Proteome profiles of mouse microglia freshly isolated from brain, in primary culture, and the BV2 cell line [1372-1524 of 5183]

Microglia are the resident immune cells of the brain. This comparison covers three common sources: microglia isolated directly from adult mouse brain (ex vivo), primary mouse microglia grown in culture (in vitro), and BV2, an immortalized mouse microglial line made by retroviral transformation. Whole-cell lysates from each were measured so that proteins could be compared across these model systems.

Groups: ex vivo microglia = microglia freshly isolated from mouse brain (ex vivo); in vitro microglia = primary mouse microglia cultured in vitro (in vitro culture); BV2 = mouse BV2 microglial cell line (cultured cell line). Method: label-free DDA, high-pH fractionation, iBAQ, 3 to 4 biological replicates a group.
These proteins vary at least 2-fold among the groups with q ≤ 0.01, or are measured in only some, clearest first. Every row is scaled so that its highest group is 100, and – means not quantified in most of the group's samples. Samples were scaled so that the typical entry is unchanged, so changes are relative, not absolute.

gene,protein,ex vivo microglia,in vitro microglia,BV2
Ghitm,Growth hormone-inducible transmembrane protein,9,23,100
Slc23a2,Solute carrier family 23 member 2,11,100,40
Usp34,Ubiquitin carboxyl-terminal hydrolase 34,100,8,59
Zbtb2,Zinc finger and BTB domain containing 2,100,9,–
Ube2g2,Ubiquitin-conjugating enzyme E2 G2,91,5,100
Eri1,3'-5' exoribonuclease 1,12,23,100
Msh6,DNA mismatch repair protein Msh6,71,13,100
Col6a1,Collagen alpha-1(VI) chain,5,100,5
Phpt1,14 kDa phosphohistidine phosphatase,100,14,33
Gars1,Glycine--tRNA ligase,17,53,100
Mrpl14,Large ribosomal subunit protein uL14m,12,54,100
Rnh1,Ribonuclease inhibitor,20,17,100
Lcp1,Plastin-2,18,100,37
Tefm,"Transcription elongation factor, mitochondrial",10,14,100
Yeats2,YEATS domain-containing protein 2,100,8,13
Cass4,Cas scaffolding protein family member 4,100,–,6
Riok1,Serine/threonine-protein kinase RIO1,4,4,100
Por,NADPH--cytochrome P450 reductase,15,100,59
Luc7l3,Luc7-like protein 3,100,18,21
Dph6,Diphthine--ammonia ligase,8,4,100
Srpk1,SRSF protein kinase 1,14,18,100
Znf865,Zinc finger protein 865,100,4,7
Nolc1,Nucleolar and coiled-body phosphoprotein 1,47,10,100
Sf1,Splicing factor 1,100,17,25
Mrpl3,Large ribosomal subunit protein uL3m,8,27,100
Aldh18a1,Delta-1-pyrroline-5-carboxylate synthase,15,35,100
Papss1,Bifunctional 3'-phosphoadenosine 5'-phosphosulfate synthase 1,100,26,14
Prmt7,Protein arginine N-methyltransferase 7,10,–,100
Ccdc88a,Girdin,8,15,100
Atxn10,Ataxin-10,15,42,100
Wdr6,tRNA (34-2'-O)-methyltransferase regulator WDR6,11,35,100
Vcpkmt,Protein N-lysine methyltransferase METTL21D,6,29,100
Bin2,Bridging integrator 2,100,79,19
Col4a1,Collagen alpha-1(IV) chain,5,100,5
Pura,Transcriptional activator protein Pur-alpha,100,44,16
Atg101,Autophagy-related protein 101,–,6,100
Gnl2,Nucleolar GTP-binding protein 2,100,13,52
Hddc2,5'-deoxynucleotidase HDDC2,19,12,100
Rbm26,RNA-binding protein 26,100,16,23
Plec,Plectin,8,100,76
Sp1,Transcription factor Sp1,100,15,14
Fmo5,Flavin-containing monooxygenase 5,100,18,6
Dynlrb1,Dynein light chain roadblock-type 1,25,9,100
Lrp2,Low-density lipoprotein receptor-related protein 2,–,100,5
Ddhd1,Phospholipase DDHD1,3,48,100
Ik,Protein Red,100,16,20
Aldh1l1,Cytosolic 10-formyltetrahydrofolate dehydrogenase,100,12,19
Il1a,Interleukin-1 alpha,–,5,100
Sltm,SAFB-like transcription modulator,100,16,19
Znf326,DBIRD complex subunit ZNF326,100,18,25
Lyar,Cell growth-regulating nucleolar protein,48,10,100
Lyplal1,Lysophospholipase-like protein 1,12,17,100
Tut1,Speckle targeted PIP5K1A-regulated poly(A) polymerase,100,12,46
Aven,Cell death regulator Aven,7,6,100
Chpt1,Cholinephosphotransferase 1,100,80,6
Grpel1,"GrpE protein homolog 1, mitochondrial",16,41,100
Slc46a1,Proton-coupled folate transporter,16,100,6
Trim5,Tripartite motif-containing 5,100,47,13
Pld1,Phospholipase D1,86,100,13
Rnaseh2c,Ribonuclease H2 subunit C,53,7,100
Calcoco1,Calcium-binding and coiled-coil domain-containing protein 1,16,7,100
Nup153,Nuclear pore complex protein Nup153,100,15,33
Scrn1,Secernin-1,100,14,4
Focad,Focadhesin,12,6,100
Mnat1,CDK-activating kinase assembly factor MAT1,64,13,100
Ddx18,ATP-dependent RNA helicase DDX18,56,17,100
Wdr36,WD repeat domain 36,41,14,100
Cxxc1,CXXC-type zinc finger protein 1,100,14,12
Rpl22l1,Ribosomal protein eL22-like 1,7,19,100
Cep152,Centrosomal protein of 152 kDa,100,–,8
Taf12,Transcription initiation factor TFIID subunit 12,100,12,22
Pbrm1,Protein polybromo-1,100,14,25
Atp6v1b2,"V-type proton ATPase subunit B, brain isoform",18,100,98
Def6,Differentially expressed in FDCP 6,6,46,100
Mau2,MAU2 chromatid cohesion factor homolog,100,12,32
Slc12a4,Solute carrier family 12 member 4,10,100,52
Dcun1d5,DCN1-like protein 5,100,14,85
Usf2,Upstream stimulatory factor 2,100,21,11
Sart1,U4/U6.U5 tri-snRNP-associated protein 1,100,17,25
Cwc15,Spliceosome-associated protein CWC15 homolog,100,14,16
Mtg1,Mitochondrial ribosome-associated GTPase 1,5,–,100
Wdr81,WD repeat-containing protein 81,15,57,100
Itgal,Integrin alpha-L,–,100,11
Dazap1,DAZ-associated protein 1,100,17,28
Rbm14,RNA-binding protein 14,100,24,18
Ints6l,Integrator complex subunit 6-like,100,21,11
Emsy,BRCA2-interacting transcriptional repressor EMSY,100,18,5
Ilf3,Interleukin enhancer-binding factor 3,100,23,18
Eef1akmt4,EEF1A lysine methyltransferase 4,7,23,100
Mmtag2,Multiple myeloma tumor-associated protein 2 homolog,100,9,6
Tmbim1,Protein lifeguard 3,–,100,6
Znf609,Zinc finger protein 609,100,5,44
Gtf3c5,General transcription factor 3C polypeptide 5,100,12,27
Trip10,Cdc42-interacting protein 4,8,71,100
Lsm3,U6 snRNA-associated Sm-like protein LSm3,100,7,36
Nfrkb,Nuclear factor related to kappa-B-binding protein,100,12,11
Tpr,Nucleoprotein TPR,100,18,28
Dcaf13,DDB1- and CUL4-associated factor 13,34,9,100
Myo1b,Unconventional myosin-Ib,52,100,5
Ggps1,Geranylgeranyl pyrophosphate synthase,100,89,14
Unc119,Protein unc-119 homolog A,–,7,100
Ptgr3,Prostaglandin reductase-3,27,100,8
Idi1,Isopentenyl-diphosphate Delta-isomerase 1,14,62,100
Mrps24,Small ribosomal subunit protein uS3m,8,11,100
Ppil1,Peptidyl-prolyl cis-trans isomerase-like 1,100,16,37
Il10rb,Interleukin-10 receptor subunit beta,4,100,18
Wdr33,pre-mRNA 3' end processing protein WDR33,100,13,20
Gns,N-acetylglucosamine-6-sulfatase,16,100,17
Mprip,Myosin phosphatase Rho-interacting protein,10,100,12
Fam20c,Extracellular serine/threonine protein kinase FAM20C,–,10,100
Abr,Active breakpoint cluster region-related protein,15,100,33
Topors,E3 ubiquitin-protein ligase Topors,100,–,5
Bcam,Basal cell adhesion molecule,100,8,–
Rprd2,Regulation of nuclear pre-mRNA domain-containing protein 2,100,13,30
Pacsin2,Protein kinase C and casein kinase substrate in neurons protein 2,88,100,15
Septin5,Septin-5,100,6,–
Hcls1,Hematopoietic lineage cell-specific protein,86,100,20
Tspyl1,Testis-specific Y-encoded-like protein 1,100,–,4
Cenpa,Histone H3-like centromeric protein A,100,72,6
Smarca4,SWI/SNF-related matrix-associated actin-dependent regulator of chromatin subfamily A member 4,100,30,16
Custos,Protein CUSTOS,18,11,100
Slc25a32,Solute carrier family 25 member 32,13,35,100
Rnf213,E3 ubiquitin-protein ligase RNF213,17,100,19
Pogz,Pogo transposable element with ZNF domain,100,12,22
Hnrnpa3,Heterogeneous nuclear ribonucleoprotein A3,100,21,15
Mdn1,Midasin,100,12,76
C1qtnf3,Complement C1q tumor necrosis factor-related protein 3,–,100,8
Relch,RAB11-binding protein RELCH,11,58,100
F10,Coagulation factor X,–,100,2
Birc6,Dual E2 ubiquitin-conjugating enzyme/E3 ubiquitin-protein ligase BIRC6,12,31,100
Rhog,Rho-related GTP-binding protein RhoG,100,84,17
Dap3,Small ribosomal subunit protein mS29,9,38,100
Yrdc,Threonylcarbamoyl-AMP synthase,10,30,100
Zmiz1,Zinc finger MIZ domain-containing protein 1,100,24,12
Marcks,Myristoylated alanine-rich C-kinase substrate,100,90,17
Spns1,Protein spinster homolog 1,12,60,100
Slc1a5,Neutral amino acid transporter B(0),–,8,100
Spty2d1,Protein SPT2 homolog,100,9,14
Taf7,Transcription initiation factor TFIID subunit 7,100,9,8
Scaf1,"Splicing factor, arginine/serine-rich 19",100,19,11
Kcnk6,Potassium channel subfamily K member 6,100,37,5
Isyna1,Inositol-3-phosphate synthase 1,28,18,100
Rbm19,Probable RNA-binding protein 19,62,10,100
Mrpl55,Large ribosomal subunit protein mL55,2,14,100
Aldh3b1,Aldehyde dehydrogenase family 3 member B1,19,80,100
Znf800,Zinc finger protein 800,100,19,9
Dda1,DET1- and DDB1-associated protein 1,100,7,46
Ift25,Intraflagellar transport protein 25 homolog,8,9,100
Sh3kbp1,SH3 domain-containing kinase-binding protein 1,50,100,18
Dnaaf5,Dynein axonemal assembly factor 5,10,21,100
Kdm5a,Lysine-specific demethylase 5A,100,4,9
Kat8,Histone acetyltransferase KAT8,100,20,9
Q8R3Y5,Uncharacterized protein C19orf47 homolog,99,5,100